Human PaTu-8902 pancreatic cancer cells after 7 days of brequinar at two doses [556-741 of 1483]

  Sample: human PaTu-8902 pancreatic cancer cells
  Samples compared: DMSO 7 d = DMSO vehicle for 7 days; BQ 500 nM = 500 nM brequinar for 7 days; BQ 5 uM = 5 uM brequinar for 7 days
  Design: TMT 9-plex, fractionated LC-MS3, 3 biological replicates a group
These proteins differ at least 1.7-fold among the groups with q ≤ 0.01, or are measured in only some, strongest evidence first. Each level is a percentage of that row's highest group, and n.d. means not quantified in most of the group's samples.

{"Gene": "ITM2B", "Protein id": "Q9Y287", "DMSO 7 d": 100, "BQ 500 nM": 75, "BQ 5 uM": 45}
{"Gene": "RPL26", "Protein id": "P61254", "DMSO 7 d": 100, "BQ 500 nM": 63, "BQ 5 uM": 48}
{"Gene": "ACVR1", "Protein id": "Q04771", "DMSO 7 d": 100, "BQ 500 nM": 64, "BQ 5 uM": 48}
{"Gene": "RRP1", "Protein id": "P56182", "DMSO 7 d": 100, "BQ 500 nM": 77, "BQ 5 uM": 46}
{"Gene": "CSDE1", "Protein id": "O75534", "DMSO 7 d": 100, "BQ 500 nM": 51, "BQ 5 uM": 43}
{"Gene": "FEM1B", "Protein id": "Q9UK73", "DMSO 7 d": 100, "BQ 500 nM": 55, "BQ 5 uM": 43}
{"Gene": "AKAP5", "Protein id": "P24588", "DMSO 7 d": 41, "BQ 500 nM": 92, "BQ 5 uM": 100}
{"Gene": "TP53RK", "Protein id": "Q96S44", "DMSO 7 d": 40, "BQ 500 nM": 54, "BQ 5 uM": 100}
{"Gene": "POR", "Protein id": "P16435", "DMSO 7 d": 48, "BQ 500 nM": 65, "BQ 5 uM": 100}
{"Gene": "ARHGAP45", "Protein id": "Q92619", "DMSO 7 d": 100, "BQ 500 nM": 72, "BQ 5 uM": 48}
{"Gene": "DNA2", "Protein id": "P51530", "DMSO 7 d": 100, "BQ 500 nM": 55, "BQ 5 uM": 42}
{"Gene": "SCCPDH", "Protein id": "Q8NBX0", "DMSO 7 d": 47, "BQ 500 nM": 85, "BQ 5 uM": 100}
{"Gene": "PRKACB", "Protein id": "P22694", "DMSO 7 d": 100, "BQ 500 nM": 77, "BQ 5 uM": 46}
{"Gene": "CEBPZ", "Protein id": "Q03701", "DMSO 7 d": 100, "BQ 500 nM": 74, "BQ 5 uM": 49}
{"Gene": "RPS28", "Protein id": "P62857", "DMSO 7 d": 100, "BQ 500 nM": 59, "BQ 5 uM": 39}
{"Gene": "SMTN", "Protein id": "P53814", "DMSO 7 d": 44, "BQ 500 nM": 73, "BQ 5 uM": 100}
{"Gene": "TGM2", "Protein id": "P21980", "DMSO 7 d": 100, "BQ 500 nM": 44, "BQ 5 uM": 38}
{"Gene": "PTGR2", "Protein id": "Q8N8N7", "DMSO 7 d": 41, "BQ 500 nM": 51, "BQ 5 uM": 100}
{"Gene": "CUTA", "Protein id": "O60888", "DMSO 7 d": 43, "BQ 500 nM": 43, "BQ 5 uM": 100}
{"Gene": "ERO1A", "Protein id": "Q96HE7", "DMSO 7 d": 43, "BQ 500 nM": 59, "BQ 5 uM": 100}
{"Gene": "IRF9", "Protein id": "Q00978", "DMSO 7 d": 41, "BQ 500 nM": 100, "BQ 5 uM": 72}
{"Gene": "UNC13D", "Protein id": "Q70J99", "DMSO 7 d": 100, "BQ 500 nM": 66, "BQ 5 uM": 40}
{"Gene": "HERC4", "Protein id": "Q5GLZ8", "DMSO 7 d": 43, "BQ 500 nM": 42, "BQ 5 uM": 100}
{"Gene": "CALCOCO2", "Protein id": "Q13137", "DMSO 7 d": 100, "BQ 500 nM": 77, "BQ 5 uM": 50}
{"Gene": "MAT2B", "Protein id": "Q9NZL9", "DMSO 7 d": 42, "BQ 500 nM": 50, "BQ 5 uM": 100}
{"Gene": "RIPOR1", "Protein id": "Q6ZS17", "DMSO 7 d": 100, "BQ 500 nM": 63, "BQ 5 uM": 45}
{"Gene": "HK1", "Protein id": "P19367", "DMSO 7 d": 51, "BQ 500 nM": 99, "BQ 5 uM": 100}
{"Gene": "NCAPG", "Protein id": "Q9BPX3", "DMSO 7 d": 100, "BQ 500 nM": 49, "BQ 5 uM": 42}
{"Gene": "FADS3", "Protein id": "Q9Y5Q0", "DMSO 7 d": 46, "BQ 500 nM": 100, "BQ 5 uM": 66}
{"Gene": "LAGE3", "Protein id": "Q14657", "DMSO 7 d": 40, "BQ 500 nM": 45, "BQ 5 uM": 100}
{"Gene": "DPH6", "Protein id": "Q7L8W6", "DMSO 7 d": 100, "BQ 500 nM": 52, "BQ 5 uM": 46}
{"Gene": "ALG2", "Protein id": "Q9H553", "DMSO 7 d": 48, "BQ 500 nM": 78, "BQ 5 uM": 100}
{"Gene": "C5orf22", "Protein id": "Q49AR2", "DMSO 7 d": 41, "BQ 500 nM": 54, "BQ 5 uM": 100}
{"Gene": "LRP10", "Protein id": "Q7Z4F1", "DMSO 7 d": 100, "BQ 500 nM": 72, "BQ 5 uM": 46}
{"Gene": "WFS1", "Protein id": "O76024", "DMSO 7 d": 49, "BQ 500 nM": 96, "BQ 5 uM": 100}
{"Gene": "ADGRA3", "Protein id": "Q8IWK6", "DMSO 7 d": 100, "BQ 500 nM": 66, "BQ 5 uM": 48}
{"Gene": "CLCN2", "Protein id": "P51788", "DMSO 7 d": 48, "BQ 500 nM": 100, "BQ 5 uM": 94}
{"Gene": "RBPMS", "Protein id": "Q93062", "DMSO 7 d": 41, "BQ 500 nM": 100, "BQ 5 uM": 75}
{"Gene": "TMEM129", "Protein id": "A0AVI4", "DMSO 7 d": 100, "BQ 500 nM": 85, "BQ 5 uM": 47}
{"Gene": "UNK", "Protein id": "Q9C0B0", "DMSO 7 d": 100, "BQ 500 nM": 44, "BQ 5 uM": 50}
{"Gene": "GFER", "Protein id": "P55789", "DMSO 7 d": 45, "BQ 500 nM": 71, "BQ 5 uM": 100}
{"Gene": "MTA3", "Protein id": "Q9BTC8", "DMSO 7 d": 49, "BQ 500 nM": 89, "BQ 5 uM": 100}
{"Gene": "NRP1", "Protein id": "O14786", "DMSO 7 d": 42, "BQ 500 nM": 84, "BQ 5 uM": 100}
{"Gene": "FKBP5", "Protein id": "Q13451", "DMSO 7 d": 46, "BQ 500 nM": 62, "BQ 5 uM": 100}
{"Gene": "B4GAT1", "Protein id": "O43505", "DMSO 7 d": 100, "BQ 500 nM": 97, "BQ 5 uM": 49}
{"Gene": "EPB41L5", "Protein id": "Q9HCM4", "DMSO 7 d": 48, "BQ 500 nM": 96, "BQ 5 uM": 100}
{"Gene": "ZNF503", "Protein id": "Q96F45", "DMSO 7 d": 40, "BQ 500 nM": 65, "BQ 5 uM": 100}
{"Gene": "DCP2", "Protein id": "Q8IU60", "DMSO 7 d": 47, "BQ 500 nM": 50, "BQ 5 uM": 100}
{"Gene": "POMP", "Protein id": "Q9Y244", "DMSO 7 d": 100, "BQ 500 nM": 42, "BQ 5 uM": 50}
{"Gene": "EPHA1", "Protein id": "P21709", "DMSO 7 d": 100, "BQ 500 nM": 74, "BQ 5 uM": 49}
{"Gene": "RMC1", "Protein id": "Q96DM3", "DMSO 7 d": 49, "BQ 500 nM": 81, "BQ 5 uM": 100}
{"Gene": "ACAA2", "Protein id": "P42765", "DMSO 7 d": 47, "BQ 500 nM": 83, "BQ 5 uM": 100}
{"Gene": "ZNF276", "Protein id": "Q8N554", "DMSO 7 d": 100, "BQ 500 nM": 75, "BQ 5 uM": 46}
{"Gene": "ATE1", "Protein id": "O95260", "DMSO 7 d": 44, "BQ 500 nM": 47, "BQ 5 uM": 100}
{"Gene": "YARS1", "Protein id": "P54577", "DMSO 7 d": 100, "BQ 500 nM": 41, "BQ 5 uM": 48}
{"Gene": "LSR", "Protein id": "Q86X29", "DMSO 7 d": 47, "BQ 500 nM": 69, "BQ 5 uM": 100}
{"Gene": "PDCL", "Protein id": "Q13371", "DMSO 7 d": 100, "BQ 500 nM": 59, "BQ 5 uM": 41}
{"Gene": "PRKAG1", "Protein id": "P54619", "DMSO 7 d": 100, "BQ 500 nM": 43, "BQ 5 uM": 51}
{"Gene": "HLA-C", "Protein id": "P10321", "DMSO 7 d": 51, "BQ 500 nM": 100, "BQ 5 uM": 89}
{"Gene": "TOX4", "Protein id": "O94842", "DMSO 7 d": 100, "BQ 500 nM": 64, "BQ 5 uM": 47}
{"Gene": "OTULINL", "Protein id": "Q9NUU6", "DMSO 7 d": 50, "BQ 500 nM": 100, "BQ 5 uM": 91}
{"Gene": "RPS21", "Protein id": "P63220", "DMSO 7 d": 100, "BQ 500 nM": 63, "BQ 5 uM": 46}
{"Gene": "COX18", "Protein id": "Q8N8Q8", "DMSO 7 d": 100, "BQ 500 nM": 71, "BQ 5 uM": 48}
{"Gene": "ARID3A", "Protein id": "Q99856", "DMSO 7 d": 46, "BQ 500 nM": 86, "BQ 5 uM": 100}
{"Gene": "VGLL4", "Protein id": "Q14135", "DMSO 7 d": 42, "BQ 500 nM": 64, "BQ 5 uM": 100}
{"Gene": "HLA-A", "Protein id": "P04439", "DMSO 7 d": 50, "BQ 500 nM": 100, "BQ 5 uM": 100}
{"Gene": "DCPS", "Protein id": "Q96C86", "DMSO 7 d": 41, "BQ 500 nM": 54, "BQ 5 uM": 100}
{"Gene": "OGT", "Protein id": "O15294", "DMSO 7 d": 100, "BQ 500 nM": 58, "BQ 5 uM": 51}
{"Gene": "SLC25A4", "Protein id": "P12235", "DMSO 7 d": 43, "BQ 500 nM": 81, "BQ 5 uM": 100}
{"Gene": "ASAH1", "Protein id": "Q13510", "DMSO 7 d": 48, "BQ 500 nM": 77, "BQ 5 uM": 100}
{"Gene": "DHX33", "Protein id": "Q9H6R0", "DMSO 7 d": 100, "BQ 500 nM": 66, "BQ 5 uM": 47}
{"Gene": "DFFA", "Protein id": "O00273", "DMSO 7 d": 41, "BQ 500 nM": 51, "BQ 5 uM": 100}
{"Gene": "LMF2", "Protein id": "Q9BU23", "DMSO 7 d": 49, "BQ 500 nM": 100, "BQ 5 uM": 94}
{"Gene": "AKAP8L", "Protein id": "Q9ULX6", "DMSO 7 d": 45, "BQ 500 nM": 65, "BQ 5 uM": 100}
{"Gene": "ZNF280D", "Protein id": "Q6N043", "DMSO 7 d": 100, "BQ 500 nM": 62, "BQ 5 uM": 39}
{"Gene": "NMI", "Protein id": "Q13287", "DMSO 7 d": 43, "BQ 500 nM": 100, "BQ 5 uM": 77}
{"Gene": "SLC20A2", "Protein id": "Q08357", "DMSO 7 d": 52, "BQ 500 nM": 88, "BQ 5 uM": 100}
{"Gene": "PURB", "Protein id": "Q96QR8", "DMSO 7 d": 48, "BQ 500 nM": 64, "BQ 5 uM": 100}
{"Gene": "ACOT9", "Protein id": "Q9Y305", "DMSO 7 d": 50, "BQ 500 nM": 100, "BQ 5 uM": 100}
{"Gene": "METTL14", "Protein id": "Q9HCE5", "DMSO 7 d": 43, "BQ 500 nM": 61, "BQ 5 uM": 100}
{"Gene": "SPAG7", "Protein id": "O75391", "DMSO 7 d": 40, "BQ 500 nM": 51, "BQ 5 uM": 100}
{"Gene": "CAPRIN1", "Protein id": "Q14444", "DMSO 7 d": 100, "BQ 500 nM": 53, "BQ 5 uM": 47}
{"Gene": "LACTB", "Protein id": "P83111", "DMSO 7 d": 48, "BQ 500 nM": 100, "BQ 5 uM": 100}
{"Gene": "UST", "Protein id": "Q9Y2C2", "DMSO 7 d": 50, "BQ 500 nM": 100, "BQ 5 uM": 80}
{"Gene": "CCND2", "Protein id": "P30279", "DMSO 7 d": 100, "BQ 500 nM": 89, "BQ 5 uM": 42}
{"Gene": "CDV3", "Protein id": "Q9UKY7", "DMSO 7 d": 100, "BQ 500 nM": 51, "BQ 5 uM": 38}
{"Gene": "EFNB1", "Protein id": "P98172", "DMSO 7 d": 100, "BQ 500 nM": 100, "BQ 5 uM": 51}
{"Gene": "EEF2", "Protein id": "P13639", "DMSO 7 d": 100, "BQ 500 nM": 41, "BQ 5 uM": 45}
{"Gene": "HMGN4", "Protein id": "O00479", "DMSO 7 d": 43, "BQ 500 nM": 100, "BQ 5 uM": 94}
{"Gene": "NLRX1", "Protein id": "Q86UT6", "DMSO 7 d": 50, "BQ 500 nM": 84, "BQ 5 uM": 100}
{"Gene": "LGALS3BP", "Protein id": "Q08380", "DMSO 7 d": 50, "BQ 500 nM": 100, "BQ 5 uM": 79}
{"Gene": "ARHGAP39", "Protein id": "Q9C0H5", "DMSO 7 d": 100, "BQ 500 nM": 100, "BQ 5 uM": 41}
{"Gene": "NFKB2", "Protein id": "Q00653", "DMSO 7 d": 41, "BQ 500 nM": 60, "BQ 5 uM": 100}
{"Gene": "RPL30", "Protein id": "P62888", "DMSO 7 d": 100, "BQ 500 nM": 64, "BQ 5 uM": 49}
{"Gene": "KIF15", "Protein id": "Q9NS87", "DMSO 7 d": 100, "BQ 500 nM": 50, "BQ 5 uM": 45}
{"Gene": "ACSL1", "Protein id": "P33121", "DMSO 7 d": 51, "BQ 500 nM": 96, "BQ 5 uM": 100}
{"Gene": "RPS20", "Protein id": "P60866", "DMSO 7 d": 100, "BQ 500 nM": 67, "BQ 5 uM": 46}
{"Gene": "CDKN2AIP", "Protein id": "Q9NXV6", "DMSO 7 d": 48, "BQ 500 nM": 73, "BQ 5 uM": 100}
{"Gene": "SIMC1", "Protein id": "Q8NDZ2", "DMSO 7 d": 50, "BQ 500 nM": 100, "BQ 5 uM": 97}
{"Gene": "GINS3", "Protein id": "Q9BRX5", "DMSO 7 d": 46, "BQ 500 nM": 67, "BQ 5 uM": 100}
{"Gene": "RPL36A", "Protein id": "P83881", "DMSO 7 d": 100, "BQ 500 nM": 70, "BQ 5 uM": 48}
{"Gene": "SLC39A8", "Protein id": "Q9C0K1", "DMSO 7 d": 46, "BQ 500 nM": 92, "BQ 5 uM": 100}
{"Gene": "RPS27", "Protein id": "P42677", "DMSO 7 d": 100, "BQ 500 nM": 64, "BQ 5 uM": 45}
{"Gene": "PRKRA", "Protein id": "O75569", "DMSO 7 d": 48, "BQ 500 nM": 78, "BQ 5 uM": 100}
{"Gene": "IFI35", "Protein id": "P80217", "DMSO 7 d": 35, "BQ 500 nM": 100, "BQ 5 uM": 68}
{"Gene": "S100A11", "Protein id": "P31949", "DMSO 7 d": 31, "BQ 500 nM": 50, "BQ 5 uM": 100}
{"Gene": "ECD", "Protein id": "O95905", "DMSO 7 d": 100, "BQ 500 nM": 44, "BQ 5 uM": 40}
{"Gene": "BSDC1", "Protein id": "Q9NW68", "DMSO 7 d": 49, "BQ 500 nM": 53, "BQ 5 uM": 100}
{"Gene": "DNAJC17", "Protein id": "Q9NVM6", "DMSO 7 d": 45, "BQ 500 nM": 57, "BQ 5 uM": 100}
{"Gene": "SLC9A7", "Protein id": "Q96T83", "DMSO 7 d": 48, "BQ 500 nM": 77, "BQ 5 uM": 100}
{"Gene": "CD74", "Protein id": "P04233", "DMSO 7 d": 50, "BQ 500 nM": 100, "BQ 5 uM": 53}
{"Gene": "OGFOD1", "Protein id": "Q8N543", "DMSO 7 d": 40, "BQ 500 nM": 52, "BQ 5 uM": 100}
{"Gene": "FOXO1", "Protein id": "Q12778", "DMSO 7 d": 100, "BQ 500 nM": 54, "BQ 5 uM": 48}
{"Gene": "HMOX2", "Protein id": "P30519", "DMSO 7 d": 51, "BQ 500 nM": 95, "BQ 5 uM": 100}
{"Gene": "HSPG2", "Protein id": "P98160", "DMSO 7 d": 100, "BQ 500 nM": 80, "BQ 5 uM": 49}
{"Gene": "FAM98B", "Protein id": "Q52LJ0", "DMSO 7 d": 49, "BQ 500 nM": 60, "BQ 5 uM": 100}
{"Gene": "ST3GAL2", "Protein id": "Q16842", "DMSO 7 d": 96, "BQ 500 nM": 100, "BQ 5 uM": 49}
{"Gene": "TAX1BP1", "Protein id": "Q86VP1", "DMSO 7 d": 100, "BQ 500 nM": 93, "BQ 5 uM": 53}
{"Gene": "TAFAZZIN", "Protein id": "Q16635", "DMSO 7 d": 95, "BQ 500 nM": 100, "BQ 5 uM": 50}
{"Gene": "RTN4R", "Protein id": "Q9BZR6", "DMSO 7 d": 67, "BQ 500 nM": 100, "BQ 5 uM": 48}
{"Gene": "PIAS2", "Protein id": "O75928", "DMSO 7 d": 51, "BQ 500 nM": 77, "BQ 5 uM": 100}
{"Gene": "BAIAP2", "Protein id": "I3L4C2", "DMSO 7 d": 100, "BQ 500 nM": 88, "BQ 5 uM": 46}
{"Gene": "PIK3R2", "Protein id": "O00459", "DMSO 7 d": 100, "BQ 500 nM": 50, "BQ 5 uM": 46}
{"Gene": "KBTBD11", "Protein id": "O94819", "DMSO 7 d": 45, "BQ 500 nM": 60, "BQ 5 uM": 100}
{"Gene": "PPP1R10", "Protein id": "Q96QC0", "DMSO 7 d": 100, "BQ 500 nM": 65, "BQ 5 uM": 50}
{"Gene": "BIN3", "Protein id": "Q9NQY0", "DMSO 7 d": 100, "BQ 500 nM": 58, "BQ 5 uM": 45}
{"Gene": "FASTKD2", "Protein id": "Q9NYY8", "DMSO 7 d": 100, "BQ 500 nM": 64, "BQ 5 uM": 51}
{"Gene": "HMGB1", "Protein id": "P09429", "DMSO 7 d": 59, "BQ 500 nM": 41, "BQ 5 uM": 100}
{"Gene": "IL13RA1", "Protein id": "P78552", "DMSO 7 d": 100, "BQ 500 nM": 75, "BQ 5 uM": 50}
{"Gene": "RPL11", "Protein id": "P62913", "DMSO 7 d": 100, "BQ 500 nM": 71, "BQ 5 uM": 49}
{"Gene": "CYSTM1", "Protein id": "Q9H1C7", "DMSO 7 d": 50, "BQ 500 nM": 99, "BQ 5 uM": 100}
{"Gene": "PRPF39", "Protein id": "Q86UA1", "DMSO 7 d": 48, "BQ 500 nM": 47, "BQ 5 uM": 100}
{"Gene": "SHANK2", "Protein id": "Q9UPX8", "DMSO 7 d": 100, "BQ 500 nM": 53, "BQ 5 uM": 50}
{"Gene": "ARHGAP40", "Protein id": "Q5TG30", "DMSO 7 d": 100, "BQ 500 nM": 49, "BQ 5 uM": 48}
{"Gene": "GRSF1", "Protein id": "Q12849", "DMSO 7 d": 100, "BQ 500 nM": 64, "BQ 5 uM": 46}
{"Gene": "TEX2", "Protein id": "Q8IWB9", "DMSO 7 d": 49, "BQ 500 nM": 93, "BQ 5 uM": 100}
{"Gene": "ARHGAP11A", "Protein id": "Q6P4F7", "DMSO 7 d": 100, "BQ 500 nM": 70, "BQ 5 uM": 48}
{"Gene": "THUMPD1", "Protein id": "Q9NXG2", "DMSO 7 d": 47, "BQ 500 nM": 57, "BQ 5 uM": 100}
{"Gene": "SNX16", "Protein id": "P57768", "DMSO 7 d": 50, "BQ 500 nM": 77, "BQ 5 uM": 100}
{"Gene": "RPA2", "Protein id": "P15927", "DMSO 7 d": 46, "BQ 500 nM": 65, "BQ 5 uM": 100}
{"Gene": "EPHX1", "Protein id": "P07099", "DMSO 7 d": 49, "BQ 500 nM": 69, "BQ 5 uM": 100}
{"Gene": "ZNF616", "Protein id": "Q08AN1", "DMSO 7 d": 100, "BQ 500 nM": 59, "BQ 5 uM": 44}
{"Gene": "PDSS2", "Protein id": "Q86YH6", "DMSO 7 d": 100, "BQ 500 nM": 82, "BQ 5 uM": 50}
{"Gene": "ENAH", "Protein id": "Q8N8S7", "DMSO 7 d": 48, "BQ 500 nM": 80, "BQ 5 uM": 100}
{"Gene": "ANXA4", "Protein id": "P09525", "DMSO 7 d": 26, "BQ 500 nM": 40, "BQ 5 uM": 100}
{"Gene": "RPL10", "Protein id": "P27635", "DMSO 7 d": 100, "BQ 500 nM": 63, "BQ 5 uM": 49}
{"Gene": "FYCO1", "Protein id": "Q9BQS8", "DMSO 7 d": 53, "BQ 500 nM": 96, "BQ 5 uM": 100}
{"Gene": "RFX2", "Protein id": "P48378", "DMSO 7 d": 100, "BQ 500 nM": 97, "BQ 5 uM": 49}
{"Gene": "SDAD1", "Protein id": "Q9NVU7", "DMSO 7 d": 100, "BQ 500 nM": 70, "BQ 5 uM": 51}
{"Gene": "MSRB2", "Protein id": "Q9Y3D2", "DMSO 7 d": 45, "BQ 500 nM": 100, "BQ 5 uM": 65}
{"Gene": "CASP9", "Protein id": "P55211", "DMSO 7 d": 39, "BQ 500 nM": 50, "BQ 5 uM": 100}
{"Gene": "SCG2", "Protein id": "P13521", "DMSO 7 d": 58, "BQ 500 nM": 100, "BQ 5 uM": 48}
{"Gene": "PEAR1", "Protein id": "Q5VY43", "DMSO 7 d": 85, "BQ 500 nM": 100, "BQ 5 uM": 49}
{"Gene": "SDHAF3", "Protein id": "Q9NRP4", "DMSO 7 d": 100, "BQ 500 nM": 76, "BQ 5 uM": 52}
{"Gene": "LRP5", "Protein id": "O75197", "DMSO 7 d": 100, "BQ 500 nM": 65, "BQ 5 uM": 51}
{"Gene": "NCAPH", "Protein id": "Q15003", "DMSO 7 d": 100, "BQ 500 nM": 50, "BQ 5 uM": 43}
{"Gene": "PIEZO1", "Protein id": "Q92508", "DMSO 7 d": 98, "BQ 500 nM": 100, "BQ 5 uM": 51}
{"Gene": "KCTD17", "Protein id": "Q8N5Z5", "DMSO 7 d": 83, "BQ 500 nM": 100, "BQ 5 uM": 47}
{"Gene": "ISG20L2", "Protein id": "Q9H9L3", "DMSO 7 d": 100, "BQ 500 nM": 64, "BQ 5 uM": 46}
{"Gene": "YPEL5", "Protein id": "P62699", "DMSO 7 d": 50, "BQ 500 nM": 81, "BQ 5 uM": 100}
{"Gene": "H2BC26", "Protein id": "Q8N257", "DMSO 7 d": 100, "BQ 500 nM": 64, "BQ 5 uM": 49}
{"Gene": "TFB1M", "Protein id": "Q8WVM0", "DMSO 7 d": 100, "BQ 500 nM": 68, "BQ 5 uM": 52}
{"Gene": "MOSPD2", "Protein id": "Q8NHP6", "DMSO 7 d": 52, "BQ 500 nM": 87, "BQ 5 uM": 100}
{"Gene": "PDP2", "Protein id": "Q9P2J9", "DMSO 7 d": 100, "BQ 500 nM": 64, "BQ 5 uM": 49}
{"Gene": "SYNE1", "Protein id": "Q8NF91", "DMSO 7 d": 49, "BQ 500 nM": 57, "BQ 5 uM": 100}
{"Gene": "FARS2", "Protein id": "O95363", "DMSO 7 d": 100, "BQ 500 nM": 64, "BQ 5 uM": 50}
{"Gene": "BABAM2", "Protein id": "Q9NXR7", "DMSO 7 d": 100, "BQ 500 nM": 48, "BQ 5 uM": 57}
{"Gene": "DNAJC9", "Protein id": "Q8WXX5", "DMSO 7 d": 41, "BQ 500 nM": 47, "BQ 5 uM": 100}
{"Gene": "JUNB", "Protein id": "P17275", "DMSO 7 d": 49, "BQ 500 nM": 73, "BQ 5 uM": 100}
{"Gene": "DYNLL2", "Protein id": "Q96FJ2", "DMSO 7 d": 51, "BQ 500 nM": 69, "BQ 5 uM": 100}
{"Gene": "ATXN10", "Protein id": "Q9UBB4", "DMSO 7 d": 100, "BQ 500 nM": 50, "BQ 5 uM": 45}
{"Gene": "PALM2AKAP2", "Protein id": "Q9Y2D5", "DMSO 7 d": 52, "BQ 500 nM": 87, "BQ 5 uM": 100}
{"Gene": "PGM2", "Protein id": "Q96G03", "DMSO 7 d": 47, "BQ 500 nM": 43, "BQ 5 uM": 100}
{"Gene": "SORBS1", "Protein id": "Q9BX66", "DMSO 7 d": 43, "BQ 500 nM": 75, "BQ 5 uM": 100}
{"Gene": "TOP2A", "Protein id": "P11388", "DMSO 7 d": 46, "BQ 500 nM": 100, "BQ 5 uM": 100}
{"Gene": "PRDM11", "Protein id": "Q9NQV5", "DMSO 7 d": 51, "BQ 500 nM": 84, "BQ 5 uM": 100}
{"Gene": "EXD2", "Protein id": "Q9NVH0", "DMSO 7 d": 52, "BQ 500 nM": 97, "BQ 5 uM": 100}
{"Gene": "EIF2A", "Protein id": "Q9BY44", "DMSO 7 d": 100, "BQ 500 nM": 54, "BQ 5 uM": 45}
{"Gene": "EIF4ENIF1", "Protein id": "Q9NRA8", "DMSO 7 d": 53, "BQ 500 nM": 51, "BQ 5 uM": 100}
{"Gene": "OGFR", "Protein id": "Q9NZT2", "DMSO 7 d": 44, "BQ 500 nM": 67, "BQ 5 uM": 100}
{"Gene": "SOX30", "Protein id": "O94993", "DMSO 7 d": 48, "BQ 500 nM": 88, "BQ 5 uM": 100}
{"Gene": "METTL13", "Protein id": "Q8N6R0", "DMSO 7 d": 100, "BQ 500 nM": 49, "BQ 5 uM": 43}
{"Gene": "H3C1", "Protein id": "P68431", "DMSO 7 d": 100, "BQ 500 nM": 59, "BQ 5 uM": 45}
{"Gene": "UHRF2", "Protein id": "Q96PU4", "DMSO 7 d": 51, "BQ 500 nM": 90, "BQ 5 uM": 100}
{"Gene": "PRKD2", "Protein id": "Q9BZL6", "DMSO 7 d": 100, "BQ 500 nM": 47, "BQ 5 uM": 47}
{"Gene": "SGPL1", "Protein id": "O95470", "DMSO 7 d": 52, "BQ 500 nM": 97, "BQ 5 uM": 100}